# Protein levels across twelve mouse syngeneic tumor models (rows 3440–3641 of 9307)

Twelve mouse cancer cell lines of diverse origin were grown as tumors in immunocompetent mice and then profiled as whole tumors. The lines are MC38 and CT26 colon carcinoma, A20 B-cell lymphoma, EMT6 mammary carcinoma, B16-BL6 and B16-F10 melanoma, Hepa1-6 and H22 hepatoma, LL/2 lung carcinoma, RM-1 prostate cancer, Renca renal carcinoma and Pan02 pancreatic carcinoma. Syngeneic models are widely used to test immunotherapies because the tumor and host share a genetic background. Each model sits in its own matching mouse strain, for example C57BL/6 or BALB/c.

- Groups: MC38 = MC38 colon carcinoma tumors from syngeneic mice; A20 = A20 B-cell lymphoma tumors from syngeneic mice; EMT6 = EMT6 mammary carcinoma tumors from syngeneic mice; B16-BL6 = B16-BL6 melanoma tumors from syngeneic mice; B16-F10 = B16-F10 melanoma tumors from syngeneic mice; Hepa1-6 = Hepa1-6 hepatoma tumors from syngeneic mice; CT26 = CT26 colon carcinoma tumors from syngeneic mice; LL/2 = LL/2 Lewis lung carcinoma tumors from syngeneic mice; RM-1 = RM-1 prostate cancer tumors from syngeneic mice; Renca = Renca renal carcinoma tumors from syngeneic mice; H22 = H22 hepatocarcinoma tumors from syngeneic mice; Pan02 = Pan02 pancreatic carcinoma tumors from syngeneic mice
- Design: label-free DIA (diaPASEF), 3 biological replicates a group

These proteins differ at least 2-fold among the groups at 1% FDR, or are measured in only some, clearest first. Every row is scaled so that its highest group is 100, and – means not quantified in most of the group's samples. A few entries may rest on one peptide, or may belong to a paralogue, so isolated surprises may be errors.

| Gene | Accession | MC38 | A20 | EMT6 | B16-BL6 | B16-F10 | Hepa1-6 | CT26 | LL/2 | RM-1 | Renca | H22 | Pan02 |
| --- | --- | --- | --- | --- | --- | --- | --- | --- | --- | --- | --- | --- | --- |
| Inpp5k | Q8C5L6 | 30 | 66 | 45 | 48 | 100 | 26 | 26 | 51 | 67 | 49 | 23 | 57 |
| Tpk1 | Q9R0M5 | 40 | 51 | 38 | 30 | 15 | 100 | 22 | 77 | 34 | 56 | 30 | 53 |
| Scfd2 | Q8BTY8 | 53 | 56 | 60 | 66 | 100 | 31 | 67 | 79 | 70 | 25 | 35 | 71 |
| Tle1 | Q62440 | 41 | 59 | 45 | 30 | 23 | 100 | 52 | 52 | 54 | 54 | 49 | 92 |
| Man1a1 | P45700 | 35 | 100 | 34 | 54 | 79 | 28 | 24 | 75 | 50 | 25 | 33 | 75 |
| Zmiz2 | Q8CIE2 | 24 | 100 | 17 | 37 | 35 | 40 | 13 | 26 | 31 | 31 | 94 | 23 |
| Kmt2d | Q6PDK2 | 27 | 39 | 75 | 73 | 78 | 100 | 69 | 44 | 93 | 53 | 60 | 53 |
| Apob | E9Q414 | 19 | 13 | 74 | 42 | 31 | 77 | 69 | 35 | 43 | 58 | 100 | 49 |
| Ubxn7 | Q6P5G6 | 100 | 78 | 59 | 42 | 27 | 76 | 36 | 66 | 80 | 32 | 100 | 53 |
| P01648 | P01648 | 15 | 6 | 36 | 12 | 15 | 20 | 15 | 28 | 12 | 17 | 100 | 54 |
| Efl1 | Q8C0D5 | 52 | 29 | 38 | 44 | 40 | 79 | 54 | 41 | 100 | 62 | 79 | 46 |
| Bche | Q03311 | – | – | 4 | – | 9 | 100 | – | – | – | – | 7 | 2 |
| Slc33a1 | Q99J27 | 37 | 30 | 44 | 82 | 100 | 29 | 90 | 79 | 83 | 75 | 29 | 46 |
| Bltp2 | Q5SYL3 | 34 | 31 | 32 | 29 | 50 | 36 | 47 | 100 | 50 | 36 | 22 | 45 |
| Lrrc1 | Q80VQ1 | 47 | 25 | 34 | 70 | 100 | 11 | 49 | 49 | 25 | 32 | 25 | 38 |
| Sh3rf1 | Q69ZI1 | 14 | – | 35 | 33 | 22 | 100 | 26 | 16 | 39 | 40 | 45 | 37 |
| Rufy3 | Q9D394 | 62 | 90 | 51 | 66 | 75 | 47 | 45 | 57 | 27 | 100 | 39 | 62 |
| Cyrib | Q921M7 | 75 | 74 | 79 | 31 | 23 | 91 | 57 | 59 | 45 | 57 | 53 | 100 |
| Cdk7 | Q03147 | 52 | 100 | 49 | 29 | 36 | 64 | 45 | 54 | 62 | 34 | 89 | 32 |
| Slc14a1 | Q8VHL0 | 11 | 11 | 37 | 19 | 100 | 14 | 77 | 63 | 13 | 23 | 15 | 12 |
| Ptges2 | Q8BWM0 | 70 | 22 | 49 | 64 | 100 | 49 | 76 | 62 | 40 | 73 | 87 | 46 |
| Agtpbp1 | Q641K1 | 39 | 88 | 64 | 38 | 30 | 51 | 64 | 64 | 22 | 96 | 100 | 70 |
| Ric8a | Q3TIR3 | 97 | 59 | 56 | 31 | 29 | 100 | 65 | 41 | 55 | 63 | 49 | 66 |
| Tmco6 | Q8BQX5 | 44 | 100 | 45 | 33 | 26 | 50 | 91 | 50 | 55 | 79 | 94 | 50 |
| Hscb | Q8K3A0 | 38 | 100 | 32 | 36 | 41 | 36 | 51 | 32 | 32 | 79 | 21 | 46 |
| Mtif3 | Q9CZD5 | 39 | 46 | 25 | 34 | 35 | 100 | 51 | 33 | 34 | 80 | 70 | 20 |
| Zfyve27 | Q3TXX3 | 31 | 32 | 84 | 75 | 81 | 27 | 100 | 52 | 49 | 31 | 21 | 60 |
| Nsd1 | O88491 | 30 | 69 | 43 | 27 | 33 | 79 | 21 | 31 | 79 | 33 | 100 | 48 |
| Smarcc2 | Q6PDG5 | 41 | 91 | 70 | 48 | 29 | 100 | 87 | 68 | 71 | 77 | 47 | 84 |
| Znf185 | Q62394 | 2 | – | 27 | 26 | 22 | 100 | 12 | – | – | 40 | – | 25 |
| Ndc1 | Q8VCB1 | 51 | 79 | 37 | 67 | 100 | 26 | 34 | 60 | 47 | 25 | 27 | 31 |
| Zc3h14 | Q8BJ05 | 24 | 50 | 38 | 66 | 100 | 29 | 47 | 23 | 90 | 35 | 40 | 29 |
| Smpd4 | Q6ZPR5 | 61 | 100 | 30 | 57 | 93 | 34 | 39 | 66 | 43 | 46 | 21 | 37 |
| C4bpa | P08607 | 23 | 15 | 94 | 43 | 26 | 58 | 34 | 23 | 67 | 42 | 100 | 55 |
| Tsc2 | Q61037 | 81 | 88 | 80 | 81 | 100 | 67 | 85 | 86 | 66 | 23 | 81 | 92 |
| Slc41a3 | Q921R8 | 100 | 25 | 79 | 43 | 56 | 25 | 68 | 50 | 18 | 54 | 52 | 84 |
| Brsk2 | Q69Z98 | – | 74 | 87 | – | 3 | 6 | 100 | – | 8 | 69 | 37 | – |
| Sema4b | Q62179 | 72 | 19 | 40 | 45 | 65 | 91 | 85 | 93 | 75 | 47 | 100 | 59 |
| Mgme1 | Q9CXC3 | 61 | 100 | 24 | 54 | 70 | 64 | 84 | 72 | 43 | 44 | 58 | 24 |
| Ext1 | P97464 | 41 | 20 | 87 | 43 | 65 | 54 | 44 | 29 | 32 | 40 | 24 | 100 |
| Mfap1a/Mfap1b | C0HKD8 | 62 | 100 | 43 | 71 | 97 | 20 | 42 | 62 | 82 | 39 | 40 | 38 |
| Bbx | Q8VBW5 | 36 | 52 | 38 | 33 | 45 | 23 | 45 | 52 | 100 | 48 | 61 | 18 |
| Armc6 | Q8BNU0 | 70 | 57 | 65 | 57 | 39 | 38 | 87 | 52 | 30 | 89 | 100 | 40 |
| Fgg | Q8VCM7 | 15 | 21 | 95 | 59 | 46 | 53 | 28 | 21 | 67 | 42 | 100 | 34 |
| Nkap | Q9D0F4 | 55 | 68 | 35 | 84 | 100 | 33 | 38 | 41 | 72 | 43 | 41 | 19 |
| Galk2 | Q68FH4 | 32 | 36 | 60 | 67 | 58 | 78 | 50 | 62 | 61 | 100 | 27 | 93 |
| Traf3ip3 | Q8C0G2 | – | 100 | 10 | 16 | – | 8 | 5 | 8 | 7 | 2 | 6 | 11 |
| Cdca7l | Q922M5 | 37 | 100 | 22 | 37 | 47 | 13 | 27 | 38 | 20 | – | 16 | 33 |
| Impdh2 | P24547 | 56 | 76 | 47 | 31 | 29 | 54 | 51 | 62 | 54 | 26 | 100 | 35 |
| Aurka | P97477 | 69 | 72 | 41 | 75 | 60 | 47 | 46 | 75 | 65 | 39 | 100 | 22 |
| Pdcd11 | Q6NS46 | 60 | 100 | 37 | 39 | 48 | 41 | 49 | 73 | 55 | 23 | 33 | 23 |
| Ddx51 | Q6P9R1 | 44 | 100 | 29 | 34 | 49 | 43 | 36 | 45 | 66 | 27 | 42 | 23 |
| Kif11 | Q6P9P6 | 65 | 100 | 45 | 45 | 32 | 43 | 52 | 72 | 33 | 26 | 69 | 23 |
| Bub1 | O08901 | 39 | 70 | 38 | 54 | 53 | 23 | 56 | 46 | 50 | 31 | 100 | 20 |
| Max | P28574 | 45 | 100 | 25 | 22 | 30 | 23 | 20 | 88 | 37 | 15 | 25 | 43 |
| Rap1gds1 | E9Q912 | 80 | 37 | 66 | 41 | 33 | 68 | 70 | 100 | 69 | 36 | 58 | 100 |
| Aqr | Q8CFQ3 | 41 | 100 | 31 | 39 | 59 | 40 | 39 | 51 | 54 | 35 | 42 | 32 |
| Mast4 | Q811L6 | 53 | 37 | 100 | 32 | 30 | 71 | 53 | 58 | 82 | 23 | 36 | 56 |
| Zfp62 | Q8C827 | 34 | 100 | 29 | 72 | 70 | 51 | 35 | 42 | 68 | 32 | 19 | 41 |
| Lyset | Q8BH26 | 40 | 43 | 24 | 72 | 100 | 13 | 32 | 28 | 33 | 38 | 21 | 20 |
| Prdx4 | O08807 | 53 | 32 | 65 | 32 | 24 | 23 | 68 | 49 | 46 | 100 | 62 | 36 |
| Stambp | Q9CQ26 | 42 | 24 | 57 | 100 | 86 | 65 | 68 | 58 | 54 | 72 | 69 | 65 |
| Gcnt1 | Q09324 | 47 | 17 | 30 | 31 | 16 | 11 | 21 | 34 | 44 | 100 | 19 | 24 |
| Slc30a1 | Q60738 | 69 | 35 | 46 | 100 | 79 | 31 | 65 | 45 | 26 | 37 | 38 | 65 |
| Vps37c | Q8R105 | 46 | 29 | 74 | 82 | 95 | 100 | 67 | 48 | 66 | 76 | 36 | 75 |
| Psma2 | P49722 | 44 | 57 | 65 | 24 | 23 | 61 | 44 | 46 | 62 | 50 | 100 | 54 |
| Sema4a | Q62178 | 44 | 35 | 50 | 14 | 21 | 40 | 32 | 57 | 23 | 100 | 59 | 60 |
| Ube2t | Q9CQ37 | 38 | 100 | 15 | 23 | 13 | 19 | 32 | 29 | 20 | 22 | 62 | 13 |
| Dtx3l | Q3UIR3 | 93 | 54 | 86 | 21 | 18 | 68 | 55 | 60 | 74 | 81 | 68 | 100 |
| Ddx39a | Q8VDW0 | 53 | 100 | 55 | 35 | 37 | 43 | 46 | 47 | 51 | 54 | 90 | 28 |
| Ube2d1 | P61080 | 99 | 27 | 71 | 34 | 28 | 100 | 25 | 48 | 52 | 43 | 9 | 68 |
| Dhrs13 | Q5SS80 | 61 | 56 | 25 | 62 | 100 | 38 | 49 | 63 | 46 | 49 | 24 | 41 |
| Fancb | Q5XJY6 | 53 | 23 | 16 | 23 | 17 | 16 | 30 | 36 | 17 | 27 | 100 | 20 |
| Mylk | Q6PDN3 | 15 | 28 | 37 | 81 | 27 | 100 | 37 | 43 | 33 | 42 | 44 | 93 |
| Gnl2 | Q99LH1 | 68 | 89 | 40 | 56 | 73 | 52 | 49 | 67 | 84 | 30 | 100 | 26 |
| Ttc28 | Q80XJ3 | 46 | 27 | 100 | 61 | 51 | 28 | 90 | 52 | 38 | 34 | 33 | 100 |
| Evl | P70429 | 73 | 98 | 67 | 27 | 19 | 100 | 45 | 58 | 31 | 36 | 68 | 87 |
| Rtn4 | Q99P72 | 33 | 25 | 36 | 36 | 45 | 23 | 40 | 42 | 100 | 31 | 48 | 31 |
| Polk | Q9QUG2 | 22 | 27 | 41 | 31 | 27 | 100 | 55 | 35 | 58 | 21 | 67 | 35 |
| Amdhd2 | Q8JZV7 | 61 | 23 | 32 | 100 | 59 | 52 | 35 | 53 | 45 | 76 | 75 | 90 |
| Arap1 | Q4LDD4 | 79 | 50 | 70 | 34 | 29 | 70 | 81 | 65 | 51 | 46 | 99 | 100 |
| Tmem259 | Q8CIV2 | 32 | 25 | 36 | 84 | 100 | 22 | 29 | 36 | 41 | 42 | 22 | 40 |
| Got1 | P05201 | 31 | 34 | 34 | 87 | 38 | 83 | 59 | 25 | 41 | 42 | 100 | 34 |
| Slc4a2 | P13808 | 42 | 75 | 68 | 100 | 80 | 27 | 49 | 51 | 42 | 57 | 32 | 43 |
| Mphosph10 | Q810V0 | 57 | 100 | 29 | 51 | 69 | 43 | 52 | 60 | 63 | 23 | 38 | 22 |
| Fig4 | Q91WF7 | 55 | 65 | 43 | 38 | 68 | 81 | 57 | 74 | 24 | 100 | 57 | 52 |
| Atrn | Q9WU60 | 36 | 33 | 45 | 76 | 100 | 22 | 47 | 37 | 35 | 36 | 31 | 36 |
| Ift172 | Q6VH22 | 60 | 41 | 62 | 62 | 63 | 15 | 51 | 66 | 57 | 100 | 43 | 100 |
| Psmd10 | Q9Z2X2 | 51 | 44 | 80 | 25 | 24 | 68 | 64 | 59 | 58 | 70 | 100 | 47 |
| Sri | Q6P069 | 36 | 49 | 92 | 36 | 26 | 67 | 100 | 40 | 27 | 53 | 37 | 51 |
| Las1l | A2BE28 | 50 | 100 | 39 | 40 | 57 | 67 | 57 | 59 | 90 | 28 | 53 | 42 |
| Pdcd2l | Q8C5N5 | 87 | 41 | 35 | 58 | 44 | 50 | 54 | 23 | 37 | 40 | 100 | 53 |
| Tmc4 | Q7TQ65 | 30 | 27 | 52 | – | 13 | 24 | 30 | 30 | 19 | 100 | 53 | 44 |
| Relb | Q04863 | 80 | 100 | 54 | 39 | 27 | 69 | 79 | 38 | 54 | 37 | 47 | 64 |
| Timm22 | Q9CQ85 | 35 | 63 | 35 | 85 | 100 | 26 | 61 | 58 | 37 | 59 | 46 | 22 |
| Ctps1 | P70698 | 94 | 78 | 100 | 41 | 32 | 97 | 82 | 74 | 56 | 55 | 72 | 49 |
| Cdk9 | Q99J95 | 25 | 93 | 48 | 48 | 52 | 100 | 47 | 52 | 83 | 56 | 73 | 50 |
| Ncapd3 | Q6ZQK0 | 50 | 85 | 41 | 55 | 50 | 24 | 100 | 64 | 45 | 50 | 63 | 35 |
| Sdf4 | Q61112 | 49 | 30 | 29 | 77 | 51 | 26 | 37 | 40 | 25 | 100 | 23 | 56 |
| Man1b1 | A2AJ15 | 43 | 52 | 47 | 57 | 90 | 22 | 59 | 50 | 39 | 100 | 44 | 45 |
| Arl8b | Q9CQW2 | 45 | 42 | 26 | 100 | 64 | 20 | 21 | 24 | 19 | 64 | 26 | 33 |
| Arln | Q99M08 | 79 | 40 | 53 | 71 | 100 | 25 | 62 | 66 | 53 | 39 | 18 | 24 |
| Sipa1l2 | Q80TE4 | 38 | 24 | 50 | 66 | 100 | 42 | 39 | 53 | 100 | 57 | 33 | 63 |
| Ftsj3 | Q9DBE9 | 64 | 100 | 44 | 58 | 78 | 47 | 47 | 70 | 93 | 30 | 81 | 24 |
| Kif20a | P97329 | 37 | 71 | 49 | 37 | 33 | 28 | 100 | 52 | 47 | 39 | 58 | 21 |
| Prrc2c | Q3TLH4 | 24 | 30 | 47 | 70 | 59 | 76 | 48 | 33 | 100 | 50 | 93 | 24 |
| Mtmr3 | Q8K296 | 39 | 42 | 35 | 100 | 61 | 33 | 27 | 35 | 39 | 28 | 37 | 40 |
| Pus1 | Q9WU56 | 63 | 100 | 31 | 54 | 49 | 53 | 74 | 61 | 77 | 41 | 57 | 30 |
| Dcaf11 | Q91VU6 | 20 | 100 | 37 | 26 | 26 | 46 | 40 | 28 | 25 | 54 | 36 | 45 |
| Itfg2 | Q91WI7 | 55 | 100 | 43 | 37 | 33 | 35 | 65 | 28 | 39 | 34 | 40 | 46 |
| Clcn4 | Q61418 | 33 | 25 | 40 | 85 | 100 | 24 | 36 | 53 | 41 | 25 | 20 | 62 |
| Iqce | Q6PCQ0 | 60 | 21 | 84 | 86 | 71 | 98 | 98 | 75 | 54 | 100 | 64 | 39 |
| Flcn | Q8QZS3 | 43 | 55 | 28 | 100 | 69 | 30 | 23 | 43 | 39 | 39 | 37 | 32 |
| Pisd | Q8BSF4 | 67 | 44 | 34 | 76 | 100 | 58 | 43 | 57 | 47 | 25 | 26 | 30 |
| Swi5 | Q8K3D3 | 69 | 55 | 68 | 52 | 27 | 58 | 64 | 49 | 57 | 21 | 100 | 46 |
| Crot | Q9DC50 | 60 | 27 | 42 | 100 | 83 | 28 | 59 | 47 | 27 | 45 | 32 | 46 |
| Saraf | Q8R3Q0 | 79 | 23 | 54 | 97 | 100 | 49 | 54 | 69 | 65 | 39 | 34 | 75 |
| Kifc1 | Q9QWT9 | 53 | 85 | 39 | 49 | 53 | 43 | 100 | 75 | 57 | 36 | 69 | 27 |
| Cox4i2 | Q91W29 | 31 | 28 | 26 | 28 | 38 | 100 | 29 | 34 | 12 | 31 | 26 | 19 |
| Plekhf2 | Q91WB4 | 50 | 100 | 37 | 38 | 32 | 94 | 32 | 34 | 29 | 49 | 65 | 55 |
| Myh14 | Q6URW6 | 31 | 21 | 75 | 90 | 35 | 100 | 25 | 20 | 27 | 37 | 30 | 28 |
| Slc30a4 | O35149 | 46 | 26 | 42 | 18 | 24 | 15 | 76 | 94 | 54 | 100 | 20 | 31 |
| Psmb2 | Q9R1P3 | 43 | 57 | 55 | 34 | 25 | 63 | 50 | 42 | 48 | 47 | 100 | 53 |
| Nol9 | Q3TZX8 | 49 | 100 | 37 | 37 | 54 | 61 | 52 | 58 | 93 | 27 | 52 | 38 |
| Itpk1 | Q8BYN3 | 49 | 20 | 54 | 81 | 54 | 49 | 55 | 38 | 47 | 55 | 100 | 90 |
| Ndufb10 | Q9DCS9 | 44 | 42 | 30 | 78 | 100 | 24 | 46 | 36 | 29 | 61 | 26 | 35 |
| Prph | P15331 | 25 | 20 | 30 | 27 | 67 | 20 | 19 | 100 | 16 | 29 | 29 | 22 |
| Rcn2 | Q8BP92 | 54 | 30 | 72 | 54 | 55 | 48 | 62 | 71 | 100 | 63 | 28 | 77 |
| Tmod2 | Q9JKK7 | 100 | 5 | – | – | – | 24 | – | 15 | – | – | 20 | 24 |
| Ust | Q8BUB6 | 82 | – | 100 | 40 | 46 | 12 | – | 15 | 14 | 2 | 30 | 15 |
| Get3 | O54984 | 54 | 51 | 72 | 74 | 92 | 39 | 55 | 66 | 30 | 100 | 81 | 50 |
| Fga | E9PV24 | 16 | 20 | 84 | 63 | 51 | 60 | 29 | 20 | 81 | 35 | 100 | 36 |
| Lonp2 | Q9DBN5 | 37 | 35 | 37 | 57 | 100 | 34 | 31 | 38 | 34 | 29 | 24 | 25 |
| Bnip1 | Q6QD59 | 56 | 43 | 52 | 74 | 100 | 28 | 36 | 67 | 43 | 38 | 27 | 45 |
| Sars1 | P26638 | 46 | 35 | 72 | 40 | 28 | 34 | 53 | 28 | 60 | 100 | 63 | 29 |
| Pik3cd | O35904 | 43 | 100 | 28 | 22 | 25 | 37 | 22 | 45 | 18 | 37 | 53 | 51 |
| Tmem39b | Q810L4 | 72 | 83 | 45 | 21 | 36 | 21 | 36 | 100 | 66 | 35 | 33 | 42 |
| Tmem175 | Q9CXY1 | 53 | 70 | 36 | 37 | 100 | 17 | 55 | 37 | 54 | 62 | 27 | 59 |
| Clip1 | Q922J3 | 43 | 35 | 66 | 47 | 27 | 100 | 44 | 35 | 66 | 33 | 66 | 64 |
| Slc26a6 | Q8CIW6 | 98 | 43 | 34 | 80 | 100 | 16 | 36 | 69 | 16 | 46 | 100 | 24 |
| Zw10 | O54692 | 50 | 60 | 61 | 89 | 100 | 30 | 69 | 55 | 45 | 48 | 51 | 55 |
| Prim2 | P33610 | 40 | 100 | 35 | 33 | 28 | 36 | 76 | 86 | 38 | 48 | 67 | 34 |
| Lrp6 | O88572 | 33 | 22 | 37 | 100 | 81 | 55 | 26 | 45 | 64 | 24 | 27 | 42 |
| Plpp1 | Q61469 | 95 | 65 | 84 | 69 | 84 | 19 | 100 | 93 | 28 | 26 | 58 | 85 |
| Ifi35 | Q9D8C4 | 100 | 40 | 91 | 30 | 18 | 73 | 63 | 68 | 91 | 75 | 50 | 62 |
| Fgb | Q8K0E8 | 14 | 22 | 100 | 58 | 46 | 49 | 27 | 18 | 62 | 38 | 87 | 31 |
| Gpm6a | P35802 | – | – | 9 | 33 | 41 | – | – | – | – | – | 100 | 4 |
| Ppp2r2a | Q6P1F6 | 50 | 100 | 80 | 39 | 41 | 73 | 57 | 56 | 99 | 33 | 81 | 73 |
| Ets1 | P27577 | 27 | 45 | 29 | 79 | 100 | 38 | 19 | 46 | 29 | 26 | 41 | 30 |
| Ncstn | P57716 | 27 | 29 | 50 | 82 | 100 | 23 | 36 | 43 | 38 | 39 | 38 | 35 |
| Mfsd8 | Q8BH31 | 42 | 50 | 44 | 87 | 100 | 21 | 56 | 41 | 33 | 52 | 39 | 37 |
| Arl3 | Q9WUL7 | 68 | 52 | 100 | 53 | 28 | 48 | 49 | 57 | 46 | 26 | 54 | 72 |
| Smox | Q99K82 | 17 | 13 | 26 | 15 | 12 | 100 | 18 | 15 | 17 | 31 | 56 | 22 |
| Rbbp6 | P97868 | 29 | 54 | 36 | 79 | 80 | 56 | 36 | 36 | 100 | 47 | 72 | 23 |
| Tmx1 | Q8VBT0 | 52 | 44 | 43 | 84 | 100 | 25 | 43 | 93 | 58 | 44 | 28 | 46 |
| Dbr1 | Q923B1 | 43 | 100 | 36 | 27 | 34 | 64 | 61 | 66 | 61 | 42 | 73 | 37 |
| Gcfc2 | Q8BKT3 | 26 | 37 | 45 | 100 | 75 | 46 | 55 | 52 | 50 | 70 | 79 | 36 |
| D3Ertd751e | Q8BGN2 | 55 | 49 | 10 | 69 | 35 | 26 | 25 | 55 | 32 | 100 | 43 | 48 |
| Otud4 | B2RRE7 | 49 | 38 | 52 | 39 | 30 | 80 | 60 | 35 | 52 | 51 | 100 | 26 |
| Spred2 | Q924S7 | 18 | 25 | 27 | 44 | 54 | 100 | 41 | 46 | 95 | 15 | 42 | 27 |
| Zhx3 | Q8C0Q2 | 18 | 31 | 21 | 58 | 35 | 24 | 30 | 22 | 28 | 60 | 23 | 100 |
| Pacsin2 | Q9WVE8 | 33 | 28 | 52 | 63 | 34 | 52 | 48 | 43 | 54 | 100 | 76 | 66 |
| Tbc1d9b | Q5SVR0 | 32 | 28 | 42 | 100 | 59 | 45 | 40 | 52 | 57 | 57 | 45 | 92 |
| Adh5 | P28474 | 40 | 51 | 25 | 31 | 21 | 72 | 45 | 58 | 40 | 100 | 47 | 47 |
| Sco2 | Q8VCL2 | 55 | 45 | 23 | 86 | 100 | 34 | 70 | 42 | 55 | 37 | 23 | 43 |
| Ktn1 | Q61595 | 61 | 32 | 60 | 95 | 100 | 60 | 71 | 32 | 93 | 30 | 71 | 58 |
| Chac2 | Q9CQG1 | 40 | 20 | 40 | 42 | 17 | 100 | 66 | 34 | 28 | 74 | 44 | 65 |
| Rbm15b | Q6PHZ5 | 32 | 61 | 35 | 40 | 78 | 48 | 31 | 100 | 71 | 30 | 27 | 50 |
| Zc3hav1l | Q8BFR1 | 67 | 28 | 93 | 100 | 76 | 67 | 52 | 62 | 62 | 48 | 20 | 65 |
| Gp9 | O88186 | 21 | 6 | 77 | 19 | 100 | 16 | 40 | 17 | 11 | 17 | 26 | 10 |
| C1qbp | O35658 | 38 | 100 | 36 | 33 | 50 | 48 | 50 | 39 | 54 | 39 | 43 | 22 |
| Acvrl1 | Q61288 | 37 | 15 | 28 | 91 | 100 | 25 | 53 | 39 | 19 | 28 | 25 | 40 |
| Dapk3 | O54784 | 39 | 26 | 58 | 42 | 32 | 75 | 36 | 41 | 45 | 53 | 51 | 100 |
| Rfc5 | Q9D0F6 | 39 | 100 | 30 | 47 | 45 | 30 | 52 | 51 | 42 | 44 | 41 | 27 |
| Mcam | Q8R2Y2 | 30 | 28 | 28 | 84 | 100 | 66 | 37 | 42 | 37 | 23 | 20 | 35 |
| Tmem120a | Q8C1E7 | 45 | 21 | 45 | 67 | 74 | 31 | 100 | 43 | 51 | 44 | 26 | 52 |
| Phf14 | Q9D4H9 | 44 | 40 | 54 | 68 | 88 | 100 | 49 | 48 | 71 | 28 | 58 | 61 |
| Usp33 | Q8R5K2 | 37 | 53 | 22 | 65 | 100 | 36 | 28 | 41 | 40 | 35 | 38 | 39 |
| Nek7 | Q9ES74 | 100 | 100 | 52 | 49 | 30 | 54 | 60 | 60 | 57 | 46 | 36 | 80 |
| Atp6v1g2 | Q9WTT4 | 20 | 15 | 27 | 100 | 69 | 27 | 21 | 15 | 16 | 47 | 26 | 25 |
| Rarres2 | Q9DD06 | – | 29 | 60 | 22 | 18 | 21 | 44 | – | 9 | 13 | 100 | 17 |
| Ip6k1 | Q6PD10 | 22 | 49 | 38 | 75 | 100 | 26 | 41 | 45 | 30 | 35 | 16 | 49 |
| Myl6b | Q8CI43 | 31 | 79 | 42 | 21 | 18 | 42 | 72 | 25 | 15 | 100 | 100 | 74 |
| Tceanc2 | Q8R2M0 | 42 | 100 | 26 | 20 | 21 | 29 | 16 | 38 | 24 | 19 | 18 | 19 |
| Vars1 | Q9Z1Q9 | 59 | 84 | 53 | 33 | 29 | 47 | 53 | 72 | 63 | 82 | 100 | 43 |
| Nae1 | Q8VBW6 | 59 | 41 | 51 | 36 | 25 | 100 | 55 | 25 | 35 | 47 | 63 | 52 |
| Tspan6 | O70401 | 26 | 16 | 30 | 95 | 100 | 29 | 25 | 15 | 18 | 22 | 37 | 39 |
| Gypc | Q78HU7 | 7 | 60 | 26 | 22 | 100 | 11 | 13 | 23 | 70 | 8 | 9 | 11 |
| Macf1 | Q9QXZ0 | 51 | 34 | 61 | 49 | 42 | 100 | 47 | 36 | 32 | 47 | 60 | 59 |
| Herpud1 | Q9JJK5 | 27 | 100 | 23 | 35 | 83 | 29 | 41 | 22 | 58 | 53 | 21 | 28 |
| Xab2 | Q9DCD2 | 40 | 100 | 31 | 41 | 62 | 38 | 39 | 50 | 57 | 36 | 40 | 31 |
| Ddx54 | Q8K4L0 | 47 | 100 | 32 | 42 | 54 | 40 | 38 | 40 | 53 | 23 | 34 | 23 |
| P0C913 | P0C913 | 5 | 31 | 17 | 100 | 48 | 70 | 13 | 9 | 33 | 6 | 21 | 13 |
| Znf830 | Q8R1N0 | 32 | 71 | 25 | 61 | 54 | 100 | 29 | 49 | 98 | 50 | 77 | 37 |
| Igfbp3 | P47878 | 24 | 14 | 57 | 36 | 35 | 100 | 40 | 24 | 42 | 20 | 31 | 37 |
| Ppfibp2 | O35711 | 55 | 21 | 41 | 100 | 78 | 39 | 36 | 35 | 33 | 40 | 24 | 44 |
| Ddx27 | Q921N6 | 57 | 100 | 39 | 53 | 76 | 40 | 50 | 77 | 71 | 36 | 50 | 22 |
| Nudt5 | Q9JKX6 | 37 | 73 | 41 | 44 | 37 | 26 | 35 | 53 | 37 | 100 | 62 | 28 |
| Prorp | Q8JZY4 | 61 | 65 | 23 | 20 | 40 | 45 | 40 | 100 | 48 | 51 | 33 | 39 |
| Slc6a8 | Q8VBW1 | 38 | 29 | 76 | 100 | 83 | 16 | 40 | 38 | 48 | 43 | 57 | 43 |
| Gda | Q9R111 | 44 | 16 | 65 | 23 | 21 | 68 | 31 | 82 | 29 | 29 | 77 | 100 |
| Pgap2 | Q3TQR0 | 83 | 18 | 23 | 51 | 100 | 35 | 23 | 41 | 29 | 15 | 22 | 39 |